== Proteome of liver and quadriceps muscle from diet-induced obese male mice with global inceptor knockout and wild-type controls (rows 1–198 of 994) ==

Inceptor, the insulin inhibitory receptor encoded by Iir, is a transmembrane protein that desensitizes insulin and IGF1 receptor signalling. Male mice lacking inceptor throughout the body, made by crossing floxed Iir mice with a ubiquitous Rosa26-driven Cre, were compared with wild-type littermates after chronic feeding on a high-fat, high-sucrose diet. Liver and quadriceps muscle, both insulin-sensitive tissues, were taken from each mouse for whole-tissue proteomics.

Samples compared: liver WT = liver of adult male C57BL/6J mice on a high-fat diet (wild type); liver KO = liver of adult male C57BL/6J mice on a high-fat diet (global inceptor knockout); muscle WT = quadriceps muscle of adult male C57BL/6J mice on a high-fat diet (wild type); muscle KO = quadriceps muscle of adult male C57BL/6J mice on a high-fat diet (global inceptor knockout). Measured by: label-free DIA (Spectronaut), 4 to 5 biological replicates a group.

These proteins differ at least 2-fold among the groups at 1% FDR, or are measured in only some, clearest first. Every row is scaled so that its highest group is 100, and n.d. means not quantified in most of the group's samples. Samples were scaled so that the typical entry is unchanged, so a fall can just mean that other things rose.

  Pvalb (Parvalbumin alpha) — liver WT = <1, liver KO = <1, muscle WT = 100, muscle KO = 72
  Eno3 (Beta-enolase) — liver WT = <1, liver KO = <1, muscle WT = 100, muscle KO = 60
  Mb (Myoglobin) — liver WT = <1, liver KO = <1, muscle WT = 100, muscle KO = 65
  Ckm (Creatine kinase M-type) — liver WT = <1, liver KO = <1, muscle WT = 92, muscle KO = 100
  Ces3b (Carboxylesterase 3B) — liver WT = 99, liver KO = 100, muscle WT = <1, muscle KO = <1
  Atp2a1 (Sarcoplasmic/endoplasmic reticulum calcium ATPase 1) — liver WT = <1, liver KO = <1, muscle WT = 100, muscle KO = 93
  Aldoa (Fructose-bisphosphate aldolase A) — liver WT = <1, liver KO = <1, muscle WT = 100, muscle KO = 98
  Tpm1 (Tropomyosin alpha-1 chain) — liver WT = <1, liver KO = <1, muscle WT = 100, muscle KO = 59
  Fabp1 (Fatty acid-binding protein, liver) — liver WT = 100, liver KO = 23, muscle WT = <1, muscle KO = <1
  Hk2 (Hexokinase-2) — liver WT = <1, liver KO = <1, muscle WT = 100, muscle KO = 80
  Tpm2 (Tropomyosin beta chain) — liver WT = <1, liver KO = <1, muscle WT = 100, muscle KO = 90
  Pfkm (ATP-dependent 6-phosphofructokinase, muscle type) — liver WT = <1, liver KO = <1, muscle WT = 66, muscle KO = 100
  Myh2 (Myosin-2) — liver WT = <1, liver KO = <1, muscle WT = 89, muscle KO = 100
  Pkm (Pyruvate kinase PKM) — liver WT = <1, liver KO = <1, muscle WT = 69, muscle KO = 100
  Ass1 (Argininosuccinate synthase) — liver WT = 99, liver KO = 100, muscle WT = <1, muscle KO = <1
  Scp2 (Sterol carrier protein 2) — liver WT = 100, liver KO = 64, muscle WT = 1, muscle KO = <1
  Fhl3 (Four and a half LIM domains protein 3) — liver WT = 2, liver KO = <1, muscle WT = 57, muscle KO = 100
  Cps1 (Carbamoyl-phosphate synthase [ammonia], mitochondrial) — liver WT = 94, liver KO = 100, muscle WT = 2, muscle KO = <1
  Acyp2 (Acylphosphatase-2) — liver WT = 1, liver KO = 1, muscle WT = 78, muscle KO = 100
  Bhmt (Betaine--homocysteine S-methyltransferase 1) — liver WT = 90, liver KO = 100, muscle WT = 2, muscle KO = <1
  Myom1 (Myomesin-1) — liver WT = <1, liver KO = n.d., muscle WT = 50, muscle KO = 100
  Sord (Sorbitol dehydrogenase) — liver WT = 92, liver KO = 100, muscle WT = 1, muscle KO = 1
  Aldob (Fructose-bisphosphate aldolase B) — liver WT = 100, liver KO = 56, muscle WT = <1, muscle KO = n.d.
  Actc1 (Actin, alpha cardiac muscle 1) — liver WT = 1, liver KO = 1, muscle WT = 99, muscle KO = 100
  Adss1 (Adenylosuccinate synthetase isozyme 1) — liver WT = 2, liver KO = 3, muscle WT = 82, muscle KO = 100
  Mgst1 (Microsomal glutathione S-transferase 1) — liver WT = 100, liver KO = 92, muscle WT = 2, muscle KO = 1
  Des (Desmin) — liver WT = 1, liver KO = 1, muscle WT = 36, muscle KO = 100
  Acat2 (Acetyl-CoA acetyltransferase, cytosolic) — liver WT = 100, liver KO = 95, muscle WT = 2, muscle KO = 2
  Pah (Phenylalanine-4-hydroxylase) — liver WT = 73, liver KO = 100, muscle WT = 1, muscle KO = <1
  Tspan8 (Tetraspanin-8) — liver WT = n.d., liver KO = <1, muscle WT = 100, muscle KO = 74
  Gyg (Isoform of Q9R062, Glycogenin) — liver WT = 3, liver KO = 2, muscle WT = 100, muscle KO = 66
  Phka1 (Phosphorylase b kinase regulatory subunit alpha, skeletal muscle isoform) — liver WT = 1, liver KO = 3, muscle WT = 59, muscle KO = 100
  Ogn (Mimecan) — liver WT = 2, liver KO = 2, muscle WT = 100, muscle KO = 62
  Gsta3 (Glutathione S-transferase A3) — liver WT = 93, liver KO = 100, muscle WT = 2, muscle KO = 1
  Ttc39c (Tetratricopeptide repeat protein 39C) — liver WT = 63, liver KO = 100, muscle WT = 2, muscle KO = <1
  Sec14l2 (SEC14-like protein 2) — liver WT = 78, liver KO = 100, muscle WT = <1, muscle KO = n.d.
  Bin1 (Myc box-dependent-interacting protein 1) — liver WT = 3, liver KO = 1, muscle WT = 100, muscle KO = 95
  Akr1b1 (Aldo-keto reductase family 1 member B1) — liver WT = 2, liver KO = 2, muscle WT = 100, muscle KO = 97
  Fah (Fumarylacetoacetase) — liver WT = 100, liver KO = 87, muscle WT = <1, muscle KO = <1
  Zfyve19 (Abscission/NoCut checkpoint regulator) — liver WT = <1, liver KO = <1, muscle WT = 100, muscle KO = 78
  Lamc1 (Laminin subunit gamma-1) — liver WT = 4, liver KO = 3, muscle WT = 85, muscle KO = 100
  Cacna2d1 (Voltage-dependent calcium channel subunit alpha-2/delta-1) — liver WT = 3, liver KO = 2, muscle WT = 85, muscle KO = 100
  Mycbp2 (E3 ubiquitin-protein ligase MYCBP2) — liver WT = n.d., liver KO = <1, muscle WT = 71, muscle KO = 100
  Oxct1 (Succinyl-CoA:3-ketoacid coenzyme A transferase 1, mitochondrial) — liver WT = 3, liver KO = <1, muscle WT = 100, muscle KO = 78
  Synm (Synemin) — liver WT = n.d., liver KO = <1, muscle WT = 62, muscle KO = 100
  Slc25a4 (ADP/ATP translocase 1) — liver WT = n.d., liver KO = <1, muscle WT = 100, muscle KO = 95
  Tigar (Fructose-2,6-bisphosphatase TIGAR) — liver WT = 2, liver KO = 3, muscle WT = 100, muscle KO = 70
  Col5a2 (Collagen alpha-2(V) chain) — liver WT = 1, liver KO = 2, muscle WT = 100, muscle KO = 86
  Nipsnap2 (Isoform of O55126, NIPSNAP domain-containing protein) — liver WT = 3, liver KO = 3, muscle WT = 96, muscle KO = 100
  Ttn (Isoform of A2ASS6, Titin) — liver WT = 4, liver KO = 3, muscle WT = 100, muscle KO = 100
  Cav1 (Caveolin-1) — liver WT = 3, liver KO = 1, muscle WT = 58, muscle KO = 100
  Fhl1 (Isoform of P97447, Four and a half LIM domains protein 1) — liver WT = 3, liver KO = 2, muscle WT = 95, muscle KO = 100
  Neb (SH3 domain-containing protein) — liver WT = 2, liver KO = 1, muscle WT = 73, muscle KO = 100
  Nid1 (Nidogen-1) — liver WT = 3, liver KO = 5, muscle WT = 44, muscle KO = 100
  Ldhb (L-lactate dehydrogenase B chain) — liver WT = 4, liver KO = 3, muscle WT = 72, muscle KO = 100
  Aldh3a2 (Aldehyde dehydrogenase family 3 member A2) — liver WT = 100, liver KO = 88, muscle WT = 4, muscle KO = 3
  Actn2 (Alpha-actinin-2) — liver WT = <1, liver KO = <1, muscle WT = 30, muscle KO = 100
  Tkfc (Triokinase/FMN cyclase) — liver WT = 100, liver KO = 90, muscle WT = <1, muscle KO = 1
  Akr1c13 (Aldo-keto reductase family 1 member C13) — liver WT = 100, liver KO = 60, muscle WT = 1, muscle KO = n.d.
  Cat (Catalase) — liver WT = 100, liver KO = 84, muscle WT = 3, muscle KO = 4
  Aldh1a1 (Aldehyde dehydrogenase 1A1) — liver WT = 100, liver KO = 66, muscle WT = 6, muscle KO = 4
  Cyp2e1 (Cytochrome P450 2E1) — liver WT = 53, liver KO = 100, muscle WT = 4, muscle KO = 1
  Abhd14b (Isoform of Q8VCR7, AB hydrolase-1 domain-containing protein) — liver WT = 100, liver KO = 75, muscle WT = 4, muscle KO = 2
  Fundc2 (FUN14 domain-containing protein 2) — liver WT = n.d., liver KO = 2, muscle WT = 73, muscle KO = 100
  Tpm3 (Isoform of P21107, Tropomyosin alpha-3 chain) — liver WT = 2, liver KO = <1, muscle WT = 100, muscle KO = 11
  Plec (Plectin) — liver WT = 5, liver KO = 4, muscle WT = 47, muscle KO = 100
  Plin4 (Perilipin-4) — liver WT = 2, liver KO = 3, muscle WT = 86, muscle KO = 100
  Ehhadh (Peroxisomal bifunctional enzyme) — liver WT = 92, liver KO = 100, muscle WT = 2, muscle KO = 1
  Rida (2-iminobutanoate/2-iminopropanoate deaminase) — liver WT = 100, liver KO = 95, muscle WT = 2, muscle KO = 3
  Aldh1l1 (Cytosolic 10-formyltetrahydrofolate dehydrogenase) — liver WT = 100, liver KO = 89, muscle WT = 2, muscle KO = 1
  Shmt1 (Serine hydroxymethyltransferase, cytosolic) — liver WT = 100, liver KO = 68, muscle WT = 8, muscle KO = 4
  Cyb5a (Isoform of P56395, Cytochrome b5) — liver WT = 100, liver KO = 51, muscle WT = 4, muscle KO = 2
  Sult1a1 (Isoform of P52840, Sulfotransferase) — liver WT = 63, liver KO = 100, muscle WT = 2, muscle KO = 2
  Gstz1 (Isoform of Q9WVL0, Maleylacetoacetate isomerase) — liver WT = 100, liver KO = 88, muscle WT = 2, muscle KO = 3
  Gpx1 (Glutathione peroxidase 1) — liver WT = 97, liver KO = 100, muscle WT = 6, muscle KO = 4
  Mup1 (Major urinary protein 1) — liver WT = 83, liver KO = 100, muscle WT = 3, muscle KO = 3
  Selenbp1 (Methanethiol oxidase) — liver WT = 100, liver KO = 96, muscle WT = 3, muscle KO = 5
  Eml1 (Echinoderm microtubule-associated protein-like 1) — liver WT = 3, liver KO = 3, muscle WT = 71, muscle KO = 100
  Uox (Uricase) — liver WT = 100, liver KO = 90, muscle WT = 1, muscle KO = n.d.
  Gpi (Glucose-6-phosphate isomerase) — liver WT = 8, liver KO = 7, muscle WT = 100, muscle KO = 96
  Arid1a (AT-rich interactive domain-containing protein 1A) — liver WT = <1, liver KO = <1, muscle WT = 100, muscle KO = <1
  Gck (Hexokinase-4) — liver WT = 86, liver KO = 100, muscle WT = 4, muscle KO = n.d.
  Comt (Catechol O-methyltransferase) — liver WT = 100, liver KO = 87, muscle WT = 6, muscle KO = 9
  Lmcd1 (LIM and cysteine-rich domains protein 1) — liver WT = 3, liver KO = n.d., muscle WT = 75, muscle KO = 100
  Abcb11 (Bile salt export pump) — liver WT = 100, liver KO = 41, muscle WT = <1, muscle KO = n.d.
  Glul (Glutamine synthetase) — liver WT = 61, liver KO = 100, muscle WT = 3, muscle KO = 4
  Carnmt1 (Carnosine N-methyltransferase) — liver WT = 5, liver KO = 3, muscle WT = 92, muscle KO = 100
  Lama4 (Laminin subunit alpha-4) — liver WT = 2, liver KO = n.d., muscle WT = 100, muscle KO = 75
  Adh1 (Alcohol dehydrogenase 1) — liver WT = 100, liver KO = 83, muscle WT = 4, muscle KO = 4
  Pdk4 ([Pyruvate dehydrogenase (acetyl-transferring)] kinase isozyme 4, mitochondrial) — liver WT = 2, liver KO = 3, muscle WT = 100, muscle KO = 76
  Idh1 (Isocitrate dehydrogenase [NADP] cytoplasmic) — liver WT = 100, liver KO = 83, muscle WT = 6, muscle KO = 8
  Glyat (Glycine N-acyltransferase) — liver WT = 60, liver KO = 100, muscle WT = 1, muscle KO = n.d.
  Lgals1 (Galectin-1) — liver WT = 5, liver KO = 3, muscle WT = 65, muscle KO = 100
  Sccpdh (Saccharopine dehydrogenase-like oxidoreductase) — liver WT = n.d., liver KO = 3, muscle WT = 71, muscle KO = 100
  Ugdh (UDP-glucose 6-dehydrogenase) — liver WT = 86, liver KO = 100, muscle WT = 7, muscle KO = 3
  Gmpr (GMP reductase 1) — liver WT = 2, liver KO = 2, muscle WT = 79, muscle KO = 100
  Flnc (Filamin-C) — liver WT = 8, liver KO = 6, muscle WT = 71, muscle KO = 100
  Cdh13 (Cadherin-13) — liver WT = 7, liver KO = 6, muscle WT = 100, muscle KO = 96
  Tst (Thiosulfate sulfurtransferase) — liver WT = 81, liver KO = 100, muscle WT = 5, muscle KO = 5
  Sardh (Sarcosine dehydrogenase, mitochondrial) — liver WT = 76, liver KO = 100, muscle WT = 3, muscle KO = 1
  Fasn (Fatty acid synthase) — liver WT = 100, liver KO = 93, muscle WT = 5, muscle KO = 6
  Ehd2 (EH domain-containing protein 2) — liver WT = 3, liver KO = 6, muscle WT = 88, muscle KO = 100
  Idh3g (Isocitrate dehydrogenase [NAD] subunit gamma 1, mitochondrial) — liver WT = 5, liver KO = 7, muscle WT = 47, muscle KO = 100
  Ppp3ca (Protein phosphatase 3 catalytic subunit alpha) — liver WT = 10, liver KO = 7, muscle WT = 57, muscle KO = 100
  Asl (Argininosuccinate lyase) — liver WT = 100, liver KO = 91, muscle WT = 5, muscle KO = 5
  Dcn (Decorin) — liver WT = 5, liver KO = 4, muscle WT = 76, muscle KO = 100
  Aldh2 (Aldehyde dehydrogenase, mitochondrial) — liver WT = 100, liver KO = 99, muscle WT = 7, muscle KO = 6
  Setd7 (Histone-lysine N-methyltransferase SETD7) — liver WT = 6, liver KO = 6, muscle WT = 100, muscle KO = 96
  Mapt (Isoform of P10637, Microtubule-associated protein) — liver WT = 8, liver KO = 3, muscle WT = 100, muscle KO = 66
  Phkb (Phosphorylase b kinase regulatory subunit beta) — liver WT = 5, liver KO = 9, muscle WT = 95, muscle KO = 100
  Rtf2 (Replication termination factor 2) — liver WT = 100, liver KO = 65, muscle WT = 7, muscle KO = 4
  Ehbp1l1 (Isoform of Q99MS7, EH domain-binding protein 1-like protein 1) — liver WT = 4, liver KO = 3, muscle WT = 85, muscle KO = 100
  Fbn1 (Fibrillin-1) — liver WT = 4, liver KO = 3, muscle WT = 46, muscle KO = 100
  Tmem30a (Cell cycle control protein 50A) — liver WT = 100, liver KO = 73, muscle WT = 6, muscle KO = 5
  Hpd (4-hydroxyphenylpyruvate dioxygenase) — liver WT = 93, liver KO = 100, muscle WT = 4, muscle KO = 3
  Crat (Carnitine O-acetyltransferase) — liver WT = 14, liver KO = 8, muscle WT = 90, muscle KO = 100
  Tkt (Transketolase) — liver WT = 94, liver KO = 100, muscle WT = 7, muscle KO = 7
  Obscn (Obscurin) — liver WT = n.d., liver KO = 1, muscle WT = 89, muscle KO = 100
  Capza2 (F-actin-capping protein subunit alpha-2) — liver WT = 6, liver KO = 8, muscle WT = 61, muscle KO = 100
  Lamb2 (Laminin subunit beta-2) — liver WT = 6, liver KO = 5, muscle WT = 29, muscle KO = 100
  Pla2g7 (Platelet-activating factor acetylhydrolase) — liver WT = n.d., liver KO = 3, muscle WT = 100, muscle KO = 71
  Ano10 (Anoctamin-10) — liver WT = 5, liver KO = 2, muscle WT = 100, muscle KO = 48
  Slc27a1 (Long-chain fatty acid transport protein 1) — liver WT = 4, liver KO = 3, muscle WT = 51, muscle KO = 100
  Cyb5r1 (NADH-cytochrome b5 reductase 1) — liver WT = 2, liver KO = 7, muscle WT = 52, muscle KO = 100
  Smyd2 (N-lysine methyltransferase SMYD2) — liver WT = n.d., liver KO = 2, muscle WT = 63, muscle KO = 100
  Idh3a (Isocitrate dehydrogenase [NAD] subunit alpha, mitochondrial) — liver WT = 8, liver KO = 6, muscle WT = 57, muscle KO = 100
  Ces1f (Carboxylesterase 1F) — liver WT = 100, liver KO = 46, muscle WT = 2, muscle KO = n.d.
  Ctsz (Cathepsin Z) — liver WT = 100, liver KO = 81, muscle WT = 13, muscle KO = 6
  Map2k6 (Dual specificity mitogen-activated protein kinase kinase 6) — liver WT = 7, liver KO = 9, muscle WT = 69, muscle KO = 100
  Gstt3 (Glutathione S-transferase theta-3) — liver WT = 100, liver KO = 86, muscle WT = 4, muscle KO = 6
  Prxl2b (Prostamide/prostaglandin F synthase) — liver WT = 9, liver KO = 14, muscle WT = 90, muscle KO = 100
  Limch1 (LIM and calponin homology domains-containing protein 1) — liver WT = 5, liver KO = 11, muscle WT = 99, muscle KO = 100
  Lima1 (LIM domain and actin-binding protein 1) — liver WT = 100, liver KO = 76, muscle WT = n.d., muscle KO = 6
  Homer1 (Homer protein homolog 1) — liver WT = 11, liver KO = 8, muscle WT = 78, muscle KO = 100
  Ppip5k2 (Inositol hexakisphosphate and diphosphoinositol-pentakisphosphate kinase 2) — liver WT = 2, liver KO = 3, muscle WT = 68, muscle KO = 100
  Ahcy (Adenosylhomocysteinase) — liver WT = 72, liver KO = 100, muscle WT = 7, muscle KO = 5
  Galt (Galactose-1-phosphate uridylyltransferase) — liver WT = 100, liver KO = 69, muscle WT = 2, muscle KO = 21
  Tmem109 (Voltage-gated monoatomic cation channel TMEM109) — liver WT = 6, liver KO = 5, muscle WT = 36, muscle KO = 100
  Brat1 (Integrator complex assembly factor BRAT1) — liver WT = 2, liver KO = 2, muscle WT = 100, muscle KO = n.d.
  Prdx4 (Peroxiredoxin-4) — liver WT = 100, liver KO = 91, muscle WT = n.d., muscle KO = 8
  Mttp (Microsomal triglyceride transfer protein large subunit) — liver WT = 97, liver KO = 100, muscle WT = 3, muscle KO = n.d.
  Trappc9 (Trafficking protein particle complex subunit 9) — liver WT = 2, liver KO = 4, muscle WT = 100, muscle KO = 9
  Pnpo (Pyridoxine-5'-phosphate oxidase) — liver WT = 100, liver KO = 45, muscle WT = 7, muscle KO = 3
  Ptms (Parathymosin) — liver WT = 100, liver KO = 69, muscle WT = 7, muscle KO = 5
  Glud1 (Glutamate dehydrogenase 1, mitochondrial) — liver WT = 76, liver KO = 100, muscle WT = 6, muscle KO = 8
  Nudt7 (Peroxisomal coenzyme A diphosphatase NUDT7) — liver WT = 55, liver KO = 100, muscle WT = 7, muscle KO = 2
  Pipox (Peroxisomal sarcosine oxidase) — liver WT = 83, liver KO = 100, muscle WT = 3, muscle KO = n.d.
  Fdx1 (Adrenodoxin, mitochondrial) — liver WT = 100, liver KO = 64, muscle WT = 3, muscle KO = 7
  Rpl3 (Large ribosomal subunit protein uL3) — liver WT = 53, liver KO = 100, muscle WT = 7, muscle KO = 4
  Slc16a3 (Monocarboxylate transporter 4) — liver WT = n.d., liver KO = 3, muscle WT = 100, muscle KO = 79
  Rpia (Ribose-5-phosphate isomerase) — liver WT = 6, liver KO = 4, muscle WT = 100, muscle KO = 62
  Aco1 (Cytoplasmic aconitate hydratase) — liver WT = 100, liver KO = 91, muscle WT = 10, muscle KO = 11
  Col6a6 (Collagen alpha-6(VI) chain) — liver WT = 7, liver KO = 10, muscle WT = 100, muscle KO = 88
  Dysf (Dysferlin) — liver WT = 4, liver KO = 6, muscle WT = 28, muscle KO = 100
  Adprh (ADP-ribosylhydrolase ARH1) — liver WT = 7, liver KO = 10, muscle WT = 91, muscle KO = 100
  Acss2 (Acetyl-coenzyme A synthetase, cytoplasmic) — liver WT = 100, liver KO = 85, muscle WT = 5, muscle KO = 7
  Acad11 (Acyl-CoA dehydrogenase family member 11) — liver WT = 65, liver KO = 100, muscle WT = 5, muscle KO = 4
  Rnf40 (Isoform of Q3U319, E3 ubiquitin protein ligase) — liver WT = 3, liver KO = 2, muscle WT = n.d., muscle KO = 100
  Stim1 (Stromal interaction molecule 1) — liver WT = 11, liver KO = 14, muscle WT = 83, muscle KO = 100
  Rps6ka3 (Ribosomal protein S6 kinase alpha-3) — liver WT = 15, liver KO = 8, muscle WT = 100, muscle KO = 44
  Idi1 (Isopentenyl-diphosphate Delta-isomerase 1) — liver WT = 88, liver KO = 100, muscle WT = 3, muscle KO = 12
  Clip1 (Isoform of Q922J3, CAP-Gly domain-containing linker protein 1) — liver WT = 15, liver KO = 10, muscle WT = 100, muscle KO = 90
  Scd1 (Acyl-CoA desaturase 1) — liver WT = 100, liver KO = 80, muscle WT = n.d., muscle KO = 5
  Mcfd2 (Multiple coagulation factor deficiency protein 2 homolog) — liver WT = 100, liver KO = 75, muscle WT = 7, muscle KO = 4
  Ppp1r12b (Isoform of Q8BG95, Protein phosphatase 1 regulatory subunit) — liver WT = n.d., liver KO = 3, muscle WT = 40, muscle KO = 100
  Enpp1 (Ectonucleotide pyrophosphatase/phosphodiesterase family member 1) — liver WT = 96, liver KO = 100, muscle WT = 11, muscle KO = n.d.
  Sun2 (SUN domain-containing protein 2) — liver WT = 7, liver KO = 13, muscle WT = 48, muscle KO = 100
  Selenbp2 (Selenium-binding protein 2) — liver WT = 68, liver KO = 100, muscle WT = 4, muscle KO = 4
  Xylb (Xylulose kinase) — liver WT = 65, liver KO = 100, muscle WT = 3, muscle KO = n.d.
  Pgm1 (Phosphoglucomutase-1) — liver WT = 17, liver KO = 14, muscle WT = 91, muscle KO = 100
  Hprt1 (Hypoxanthine-guanine phosphoribosyltransferase) — liver WT = 87, liver KO = 100, muscle WT = n.d., muscle KO = 9
  Cd36 (Platelet glycoprotein 4) — liver WT = 8, liver KO = 8, muscle WT = 72, muscle KO = 100
  Pls3 (Plastin-3) — liver WT = 100, liver KO = 71, muscle WT = 9, muscle KO = 11
  Idh3b (Isocitrate dehydrogenase) — liver WT = 12, liver KO = 12, muscle WT = 82, muscle KO = 100
  Srp14 (Signal recognition particle 14 kDa protein) — liver WT = 2, liver KO = 2, muscle WT = 100, muscle KO = n.d.
  Prkaa2 (5'-AMP-activated protein kinase catalytic subunit alpha-2) — liver WT = 6, liver KO = 15, muscle WT = 100, muscle KO = 91
  Hsd17b12 (Very-long-chain 3-oxoacyl-CoA reductase) — liver WT = 68, liver KO = 100, muscle WT = n.d., muscle KO = 5
  Man1a1 (Mannosyl-oligosaccharide 1,2-alpha-mannosidase IA) — liver WT = 50, liver KO = 100, muscle WT = n.d., muscle KO = 3
  Gys1 (Glycogen [starch] synthase, muscle) — liver WT = 6, liver KO = 4, muscle WT = 81, muscle KO = 100
  Isca1 (Iron-sulfur cluster assembly 1 homolog, mitochondrial) — liver WT = 9, liver KO = 11, muscle WT = 91, muscle KO = 100
  Micos10 (MICOS complex subunit Mic10) — liver WT = n.d., liver KO = <1, muscle WT = 100, muscle KO = 79
  Ctnnd1 (Catenin delta-1) — liver WT = 100, liver KO = 85, muscle WT = 12, muscle KO = 17
  Nemf (Ribosome quality control complex subunit NEMF) — liver WT = 100, liver KO = 48, muscle WT = 5, muscle KO = 8
  Fmo5 (Flavin-containing monooxygenase 5) — liver WT = 100, liver KO = 97, muscle WT = 4, muscle KO = 9
  Ces1d (Carboxylesterase 1D) — liver WT = 100, liver KO = 89, muscle WT = 10, muscle KO = 14
  Mgst3 (Glutathione S-transferase 3, mitochondrial) — liver WT = 5, liver KO = 3, muscle WT = 65, muscle KO = 100
  Adsl (Adenylosuccinate lyase) — liver WT = 8, liver KO = 8, muscle WT = 64, muscle KO = 100
  Pnp (Purine nucleoside phosphorylase) — liver WT = 100, liver KO = 61, muscle WT = 9, muscle KO = 12
  Hspa12a (Heat shock 70 kDa protein 12A) — liver WT = n.d., liver KO = 1, muscle WT = 100, muscle KO = 13
  Phpt1 (14 kDa phosphohistidine phosphatase) — liver WT = 8, liver KO = 7, muscle WT = 37, muscle KO = 100
  MGI:1918234 (Ester hydrolase C11orf54 homolog) — liver WT = 77, liver KO = 100, muscle WT = 13, muscle KO = 13
  Tpi1 (Triosephosphate isomerase) — liver WT = 11, liver KO = 11, muscle WT = 100, muscle KO = 88
  Golph3 (Golgi phosphoprotein 3) — liver WT = 100, liver KO = 72, muscle WT = 2, muscle KO = n.d.
  Slc22a27 (Solute carrier family 22 member 27) — liver WT = 100, liver KO = 26, muscle WT = 10, muscle KO = 5
  Serpinb6 (Serpin B6) — liver WT = 7, liver KO = 8, muscle WT = 77, muscle KO = 100
  Dmd (Dystrophin) — liver WT = 9, liver KO = 8, muscle WT = 64, muscle KO = 100
  Cfl2 (Cofilin-2) — liver WT = 10, liver KO = 14, muscle WT = 93, muscle KO = 100
  Pdlim5 (PDZ and LIM domain protein 5) — liver WT = 13, liver KO = 7, muscle WT = 100, muscle KO = 42

The strongest contrast is between tissues. Muscle rows are led by fast-twitch contractile and glycolytic proteins such as parvalbumin, beta-enolase, creatine kinase M and SERCA1, while liver rows carry urea-cycle enzymes (Ass1, Cps1) and hepatic enzymes such as Bhmt and aldolase B. Differences between genotypes within a tissue are small next to this contrast and replicates vary considerably, so single-protein genotype differences should be read cautiously.